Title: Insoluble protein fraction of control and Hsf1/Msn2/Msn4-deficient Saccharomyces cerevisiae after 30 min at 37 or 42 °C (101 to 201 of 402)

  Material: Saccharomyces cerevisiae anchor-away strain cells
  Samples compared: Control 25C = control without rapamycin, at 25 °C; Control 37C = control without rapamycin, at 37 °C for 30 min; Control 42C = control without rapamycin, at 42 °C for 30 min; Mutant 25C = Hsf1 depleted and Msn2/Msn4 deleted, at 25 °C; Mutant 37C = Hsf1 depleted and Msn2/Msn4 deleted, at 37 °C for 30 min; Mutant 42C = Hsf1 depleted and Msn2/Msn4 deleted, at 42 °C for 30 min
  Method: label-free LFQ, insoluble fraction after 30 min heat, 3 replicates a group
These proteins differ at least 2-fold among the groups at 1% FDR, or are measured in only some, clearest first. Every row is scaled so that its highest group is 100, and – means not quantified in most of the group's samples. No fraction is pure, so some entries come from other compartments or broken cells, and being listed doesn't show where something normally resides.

  DCS1 m7GpppX diphosphatase [Q06151]; Control 25C = 28, Control 37C = 100, Control 42C = 87, Mutant 25C = 15, Mutant 37C = 37, Mutant 42C = 31
  OTU1 Ubiquitin thioesterase OTU1 [P43558]; Control 25C = 16, Control 37C = 18, Control 42C = 58, Mutant 25C = 25, Mutant 37C = 55, Mutant 42C = 100
  BCP1 Protein BCP1 [Q06338]; Control 25C = 27, Control 37C = 27, Control 42C = 83, Mutant 25C = 25, Mutant 37C = 30, Mutant 42C = 100
  OYE2 NADPH dehydrogenase 2 [Q03558]; Control 25C = 46, Control 37C = 41, Control 42C = 66, Mutant 25C = 34, Mutant 37C = 98, Mutant 42C = 100
  YKL187C Uncharacterized protein YKL187C [P34231]; Control 25C = 81, Control 37C = 100, Control 42C = 43, Mutant 25C = 13, Mutant 37C = –, Mutant 42C = –
  IMP3 U3 small nucleolar ribonucleoprotein protein IMP3 [P32899]; Control 25C = 100, Control 37C = 61, Control 42C = 67, Mutant 25C = 80, Mutant 37C = 43, Mutant 42C = 9
  MCM7 DNA replication licensing factor MCM7 [P38132]; Control 25C = 22, Control 37C = 31, Control 42C = 77, Mutant 25C = 26, Mutant 37C = 45, Mutant 42C = 100
  UTR4 Enolase-phosphatase E1 [P32626]; Control 25C = 21, Control 37C = 25, Control 42C = 90, Mutant 25C = 24, Mutant 37C = 28, Mutant 42C = 100
  TRL1 tRNA ligase [P09880]; Control 25C = 24, Control 37C = 19, Control 42C = 50, Mutant 25C = 26, Mutant 37C = 26, Mutant 42C = 100
  FAP7 Adenylate kinase isoenzyme 6 homolog FAP7 [Q12055]; Control 25C = 18, Control 37C = 23, Control 42C = 68, Mutant 25C = 21, Mutant 37C = 59, Mutant 42C = 100
  ARI1 NADPH-dependent aldehyde reductase ARI1 [P53111]; Control 25C = 29, Control 37C = 30, Control 42C = 69, Mutant 25C = 33, Mutant 37C = 55, Mutant 42C = 100
  TMC1 AN1-type zinc finger protein TMC1 [Q08422]; Control 25C = 21, Control 37C = 100, Control 42C = 29, Mutant 25C = –, Mutant 37C = 18, Mutant 42C = 12
  RNY1 Ribonuclease T2-like [Q02933]; Control 25C = –, Control 37C = 100, Control 42C = 8, Mutant 25C = 30, Mutant 37C = 13, Mutant 42C = 9
  EIS1 Eisosome protein 1 [Q05050]; Control 25C = 73, Control 37C = 100, Control 42C = 86, Mutant 25C = 35, Mutant 37C = 45, Mutant 42C = 56
  SSE2 Heat shock protein homolog SSE2 [P32590]; Control 25C = 16, Control 37C = 100, Control 42C = 93, Mutant 25C = 14, Mutant 37C = 8, Mutant 42C = –
  GSH1 Glutamate--cysteine ligase [P32477]; Control 25C = 20, Control 37C = 28, Control 42C = 68, Mutant 25C = 18, Mutant 37C = 57, Mutant 42C = 100
  HXT5 Probable glucose transporter HXT5 [P38695]; Control 25C = 85, Control 37C = 100, Control 42C = 94, Mutant 25C = 40, Mutant 37C = 24, Mutant 42C = 29
  ADI1 Acireductone dioxygenase [Q03677]; Control 25C = 27, Control 37C = 24, Control 42C = 62, Mutant 25C = 24, Mutant 37C = 47, Mutant 42C = 100
  GDE1 Glycerophosphocholine phosphodiesterase GDE1 [Q02979]; Control 25C = 19, Control 37C = 40, Control 42C = 52, Mutant 25C = 17, Mutant 37C = 100, Mutant 42C = 75
  RHB1 GTP-binding protein RHB1 [P25378]; Control 25C = 18, Control 37C = 10, Control 42C = 40, Mutant 25C = 31, Mutant 37C = 32, Mutant 42C = 100
  LEU1 3-isopropylmalate dehydratase [P07264]; Control 25C = 39, Control 37C = 30, Control 42C = 44, Mutant 25C = 67, Mutant 37C = 46, Mutant 42C = 100
  PUT1 Proline dehydrogenase, mitochondrial [P09368]; Control 25C = –, Control 37C = 21, Control 42C = 21, Mutant 25C = –, Mutant 37C = 19, Mutant 42C = 100
  CIN5 AP-1-like transcription factor YAP4 [P40917]; Control 25C = –, Control 37C = 12, Control 42C = 100, Mutant 25C = –, Mutant 37C = –, Mutant 42C = –
  MET6 5-methyltetrahydropteroyltriglutamate--homocysteine methyltransferase [P05694]; Control 25C = 43, Control 37C = 40, Control 42C = 37, Mutant 25C = 57, Mutant 37C = 100, Mutant 42C = 88
  STE23 A-factor-processing enzyme [Q06010]; Control 25C = 24, Control 37C = 30, Control 42C = 69, Mutant 25C = 24, Mutant 37C = 34, Mutant 42C = 100
  MET17 Homocysteine/cysteine synthase [P06106]; Control 25C = 39, Control 37C = 29, Control 42C = 38, Mutant 25C = 49, Mutant 37C = 100, Mutant 42C = 74
  DAS2 Putative uridine kinase DAS2 [Q12084]; Control 25C = 21, Control 37C = 33, Control 42C = 100, Mutant 25C = 38, Mutant 37C = 52, Mutant 42C = 98
  GPB1 Guanine nucleotide-binding protein subunit beta 1 [Q08886]; Control 25C = 22, Control 37C = 19, Control 42C = 65, Mutant 25C = 67, Mutant 37C = 100, Mutant 42C = 96
  MRP8 Uncharacterized protein MRP8 [P35719]; Control 25C = 33, Control 37C = 53, Control 42C = 100, Mutant 25C = 17, Mutant 37C = 40, Mutant 42C = 79
  STI1 Heat shock protein STI1 [P15705]; Control 25C = 45, Control 37C = 100, Control 42C = 95, Mutant 25C = 49, Mutant 37C = 40, Mutant 42C = 46
  CAR1 Arginase [P00812]; Control 25C = 16, Control 37C = 32, Control 42C = 61, Mutant 25C = 20, Mutant 37C = 100, Mutant 42C = 44
  MCM3 DNA replication licensing factor MCM3 [P24279]; Control 25C = 18, Control 37C = 26, Control 42C = 48, Mutant 25C = 28, Mutant 37C = 42, Mutant 42C = 100
  YCR051W Ankyrin repeat-containing protein YCR051W [P25631]; Control 25C = 35, Control 37C = 26, Control 42C = 88, Mutant 25C = 38, Mutant 37C = 36, Mutant 42C = 100
  HSP60 Heat shock protein 60, mitochondrial [P19882]; Control 25C = 59, Control 37C = 100, Control 42C = 86, Mutant 25C = 62, Mutant 37C = 36, Mutant 42C = 58
  ZPR1 Zinc finger chaperone ZPR1 [P53303]; Control 25C = 53, Control 37C = 70, Control 42C = 100, Mutant 25C = 56, Mutant 37C = 31, Mutant 42C = 51
  MTD1 Methylenetetrahydrofolate dehydrogenase [NAD(+)] [Q02046]; Control 25C = 20, Control 37C = 24, Control 42C = 17, Mutant 25C = 13, Mutant 37C = 100, Mutant 42C = 30
  YEF3 Elongation factor 3A [P16521]; Control 25C = 49, Control 37C = 37, Control 42C = 55, Mutant 25C = 47, Mutant 37C = 36, Mutant 42C = 100
  MAE1 NAD-dependent malic enzyme, mitochondrial [P36013]; Control 25C = 38, Control 37C = 39, Control 42C = 73, Mutant 25C = 40, Mutant 37C = 54, Mutant 42C = 100
  SQS1 Protein SQS1 [P53866]; Control 25C = 21, Control 37C = 31, Control 42C = 61, Mutant 25C = 17, Mutant 37C = 100, Mutant 42C = 53
  PRX1 Peroxiredoxin PRX1, mitochondrial [P34227]; Control 25C = 77, Control 37C = 100, Control 42C = 100, Mutant 25C = 38, Mutant 37C = 32, Mutant 42C = 42
  TRM12 tRNA wybutosine-synthesizing protein 2 [Q04235]; Control 25C = 34, Control 37C = 33, Control 42C = 77, Mutant 25C = 22, Mutant 37C = 100, Mutant 42C = 73
  SEN1 Helicase SEN1 [Q00416]; Control 25C = 78, Control 37C = 93, Control 42C = 74, Mutant 25C = 100, Mutant 37C = 89, Mutant 42C = 21
  ALT1 Alanine aminotransferase, mitochondrial [P52893]; Control 25C = 29, Control 37C = 48, Control 42C = 61, Mutant 25C = 36, Mutant 37C = 51, Mutant 42C = 100
  RKM1 Ribosomal lysine N-methyltransferase 1 [Q08961]; Control 25C = 16, Control 37C = 24, Control 42C = 65, Mutant 25C = 19, Mutant 37C = 68, Mutant 42C = 100
  QCR6 Cytochrome b-c1 complex subunit 6, mitochondrial [P00127]; Control 25C = 100, Control 37C = 16, Control 42C = 38, Mutant 25C = 32, Mutant 37C = 18, Mutant 42C = 29
  TY2B-GR2/TY2B-F Transposon Ty2-GR2 Gag-Pol polyprotein [P0CX64]; Control 25C = 15, Control 37C = 16, Control 42C = 15, Mutant 25C = 22, Mutant 37C = 100, Mutant 42C = 30
  RNH70 RNA exonuclease 1 [P53331]; Control 25C = –, Control 37C = 14, Control 42C = 100, Mutant 25C = 40, Mutant 37C = 42, Mutant 42C = 64
  RCN2 Regulator of calcineurin 2 [Q12044]; Control 25C = 30, Control 37C = 48, Control 42C = 54, Mutant 25C = 23, Mutant 37C = 41, Mutant 42C = 100
  PHO84 Inorganic phosphate transporter PHO84 [P25297]; Control 25C = 32, Control 37C = 22, Control 42C = 29, Mutant 25C = 100, Mutant 37C = 54, Mutant 42C = 89
  MIT1 Transcriptional regulator MIT1 [P40002]; Control 25C = –, Control 37C = 15, Control 42C = 54, Mutant 25C = –, Mutant 37C = 42, Mutant 42C = 100
  UTH1 Probable secreted beta-glucosidase UTH1 [P36135]; Control 25C = 26, Control 37C = 40, Control 42C = 86, Mutant 25C = 34, Mutant 37C = 72, Mutant 42C = 100
  PIR1 Cell wall mannoprotein PIR1 [Q03178]; Control 25C = –, Control 37C = –, Control 42C = –, Mutant 25C = –, Mutant 37C = 25, Mutant 42C = 100
  ARO1 Pentafunctional AROM polypeptide [P08566]; Control 25C = 43, Control 37C = 40, Control 42C = 67, Mutant 25C = 44, Mutant 37C = 63, Mutant 42C = 100
  RGI1 Respiratory growth induced protein 1 [P40043]; Control 25C = 14, Control 37C = 39, Control 42C = 100, Mutant 25C = –, Mutant 37C = –, Mutant 42C = –
  RMT2 Protein arginine N-methyltransferase 2 [Q03305]; Control 25C = 30, Control 37C = 30, Control 42C = 100, Mutant 25C = 32, Mutant 37C = 72, Mutant 42C = 94
  FLP1 Site-specific recombinase Flp [P03870]; Control 25C = –, Control 37C = –, Control 42C = 21, Mutant 25C = –, Mutant 37C = 65, Mutant 42C = 100
  UGA1 4-aminobutyrate aminotransferase [P17649]; Control 25C = 22, Control 37C = 100, Control 42C = 84, Mutant 25C = –, Mutant 37C = 63, Mutant 42C = 25
  YRO2 Protein YRO2 [P38079]; Control 25C = 47, Control 37C = 100, Control 42C = 65, Mutant 25C = 42, Mutant 37C = 46, Mutant 42C = 32
  SCH9 Serine/threonine-protein kinase SCH9 [P11792]; Control 25C = 34, Control 37C = 21, Control 42C = 67, Mutant 25C = 39, Mutant 37C = 53, Mutant 42C = 100
  CCA1 CCA tRNA nucleotidyltransferase, mitochondrial [P21269]; Control 25C = 22, Control 37C = 19, Control 42C = 52, Mutant 25C = 24, Mutant 37C = 43, Mutant 42C = 100
  MLP1 Protein MLP1 [Q02455]; Control 25C = 26, Control 37C = 29, Control 42C = 44, Mutant 25C = 31, Mutant 37C = 41, Mutant 42C = 100
  EFM5 Protein-lysine N-methyltransferase EFM5 [P53200]; Control 25C = 35, Control 37C = 42, Control 42C = 63, Mutant 25C = 42, Mutant 37C = 53, Mutant 42C = 100
  IDI1 Isopentenyl-diphosphate delta-isomerase [P15496]; Control 25C = 33, Control 37C = 35, Control 42C = 88, Mutant 25C = 41, Mutant 37C = 51, Mutant 42C = 100
  YLR179C Uncharacterized protein YLR179C [Q06252]; Control 25C = 28, Control 37C = 26, Control 42C = 42, Mutant 25C = 31, Mutant 37C = 50, Mutant 42C = 100
  RAF1 Trans-acting factor D [Q06891]; Control 25C = 18, Control 37C = 29, Control 42C = 32, Mutant 25C = 22, Mutant 37C = 100, Mutant 42C = 52
  TOS1 Probable circularly permuted 1,3-beta-glucanase TOS1 [P38288]; Control 25C = 39, Control 37C = 31, Control 42C = 65, Mutant 25C = 35, Mutant 37C = 40, Mutant 42C = 100
  AHP1 Peroxiredoxin AHP1 [P38013]; Control 25C = 45, Control 37C = 100, Control 42C = 52, Mutant 25C = 36, Mutant 37C = 26, Mutant 42C = 36
  UBP15 Ubiquitin carboxyl-terminal hydrolase 15 [P50101]; Control 25C = 29, Control 37C = 79, Control 42C = 64, Mutant 25C = 17, Mutant 37C = 89, Mutant 42C = 100
  MCM2 DNA replication licensing factor MCM2 [P29469]; Control 25C = 50, Control 37C = 32, Control 42C = 81, Mutant 25C = 41, Mutant 37C = 54, Mutant 42C = 100
  OPT1 Oligopeptide transporter 1 [P40897]; Control 25C = 71, Control 37C = 29, Control 42C = 62, Mutant 25C = 100, Mutant 37C = 42, Mutant 42C = 85
  BRO1 Vacuolar-sorting protein BRO1 [P48582]; Control 25C = 25, Control 37C = 31, Control 42C = 71, Mutant 25C = 25, Mutant 37C = 41, Mutant 42C = 100
  YJR085C TMEM14 protein homolog YJR085C [P47131]; Control 25C = 15, Control 37C = 35, Control 42C = 100, Mutant 25C = –, Mutant 37C = –, Mutant 42C = 42
  NVJ1 Nucleus-vacuole junction protein 1 [P38881]; Control 25C = 69, Control 37C = 100, Control 42C = 67, Mutant 25C = 47, Mutant 37C = 53, Mutant 42C = 25
  YHR097C Uncharacterized protein YHR097C [P38809]; Control 25C = 32, Control 37C = 100, Control 42C = 42, Mutant 25C = 26, Mutant 37C = 36, Mutant 42C = 29
  SQT1 Ribosome assembly protein SQT1 [P35184]; Control 25C = 36, Control 37C = 52, Control 42C = 90, Mutant 25C = 28, Mutant 37C = 100, Mutant 42C = 91
  CPR6 Peptidyl-prolyl cis-trans isomerase CPR6 [P53691]; Control 25C = 55, Control 37C = 100, Control 42C = 75, Mutant 25C = 42, Mutant 37C = 33, Mutant 42C = 37
  FSH3 Family of serine hydrolases 3 [Q99369]; Control 25C = 41, Control 37C = 37, Control 42C = 91, Mutant 25C = 35, Mutant 37C = 51, Mutant 42C = 100
  MCM6 DNA replication licensing factor MCM6 [P53091]; Control 25C = 28, Control 37C = 30, Control 42C = 67, Mutant 25C = 35, Mutant 37C = 48, Mutant 42C = 100
  KCC4 Probable serine/threonine-protein kinase KCC4 [P25389]; Control 25C = 16, Control 37C = 61, Control 42C = 45, Mutant 25C = 32, Mutant 37C = 85, Mutant 42C = 100
  YOL057W Probable dipeptidyl peptidase 3 [Q08225]; Control 25C = 29, Control 37C = 21, Control 42C = 28, Mutant 25C = 33, Mutant 37C = 100, Mutant 42C = 42
  PIN3 [PSI+] inducibility protein 3 [Q06449]; Control 25C = 29, Control 37C = 96, Control 42C = 100, Mutant 25C = 38, Mutant 37C = 38, Mutant 42C = 48
  SWA2 Auxilin-like clathrin uncoating factor SWA2 [Q06677]; Control 25C = 32, Control 37C = 30, Control 42C = 42, Mutant 25C = 23, Mutant 37C = 51, Mutant 42C = 100
  OAC1 Mitochondrial oxaloacetate transport protein [P32332]; Control 25C = 56, Control 37C = 40, Control 42C = 43, Mutant 25C = 100, Mutant 37C = 76, Mutant 42C = 78
  PEX19 Peroxisomal membrane protein import receptor PEX19 [Q07418]; Control 25C = 18, Control 37C = –, Control 42C = 29, Mutant 25C = 21, Mutant 37C = 43, Mutant 42C = 100
  MCR1 NADH-cytochrome b5 reductase 2 [P36060]; Control 25C = 87, Control 37C = 99, Control 42C = 100, Mutant 25C = 65, Mutant 37C = 46, Mutant 42C = 43
  PMU1 Probable phosphoglycerate mutase PMU1 [P36069]; Control 25C = –, Control 37C = 37, Control 42C = 84, Mutant 25C = –, Mutant 37C = 53, Mutant 42C = 100
  MRC1 Mediator of replication checkpoint protein 1 [P25588]; Control 25C = 23, Control 37C = 33, Control 42C = 77, Mutant 25C = 35, Mutant 37C = 100, Mutant 42C = 47
  APL3 AP-2 complex subunit alpha [P38065]; Control 25C = –, Control 37C = 16, Control 42C = 24, Mutant 25C = 16, Mutant 37C = 100, Mutant 42C = 50
  SED1 Cell wall protein SED1 [Q01589]; Control 25C = –, Control 37C = 31, Control 42C = 53, Mutant 25C = –, Mutant 37C = 75, Mutant 42C = 100
  YMR315W Uncharacterized protein YMR315W [Q04869]; Control 25C = 55, Control 37C = 94, Control 42C = 82, Mutant 25C = 38, Mutant 37C = 100, Mutant 42C = 53
  NNR1 NAD(P)H-hydrate epimerase [P40165]; Control 25C = 35, Control 37C = 100, Control 42C = 52, Mutant 25C = 17, Mutant 37C = –, Mutant 42C = –
  FCY1 Cytosine deaminase [Q12178]; Control 25C = 59, Control 37C = 50, Control 42C = 68, Mutant 25C = 39, Mutant 37C = 29, Mutant 42C = 100
  CIC1 Proteasome-interacting protein CIC1 [P38779]; Control 25C = 100, Control 37C = 84, Control 42C = 71, Mutant 25C = 90, Mutant 37C = 62, Mutant 42C = 44
  AMS1 Alpha-mannosidase [P22855]; Control 25C = 49, Control 37C = 100, Control 42C = 41, Mutant 25C = 18, Mutant 37C = 33, Mutant 42C = 66
  PDH1 Probable 2-methylcitrate dehydratase [Q12428]; Control 25C = 22, Control 37C = 30, Control 42C = 35, Mutant 25C = 100, Mutant 37C = 74, Mutant 42C = 94
  MNE1 Protein MNE1 [P24720]; Control 25C = 32, Control 37C = 39, Control 42C = 40, Mutant 25C = 20, Mutant 37C = 79, Mutant 42C = 100
  WHI4 Protein WHI4 [Q07655]; Control 25C = 34, Control 37C = 48, Control 42C = 72, Mutant 25C = 52, Mutant 37C = 79, Mutant 42C = 100
  CWP1 Cell wall protein CWP1 [P28319]; Control 25C = 40, Control 37C = 100, Control 42C = 52, Mutant 25C = 41, Mutant 37C = 63, Mutant 42C = 35
  MYO1 Myosin-1 [P08964]; Control 25C = 39, Control 37C = 39, Control 42C = 34, Mutant 25C = 32, Mutant 37C = 33, Mutant 42C = 100
  GCN20 Protein GCN20 [P43535]; Control 25C = 41, Control 37C = 43, Control 42C = 53, Mutant 25C = 47, Mutant 37C = 63, Mutant 42C = 100
  DSC2 DSC E3 ubiquitin ligase complex subunit 2 [Q08232]; Control 25C = –, Control 37C = 100, Control 42C = –, Mutant 25C = 16, Mutant 37C = 36, Mutant 42C = 16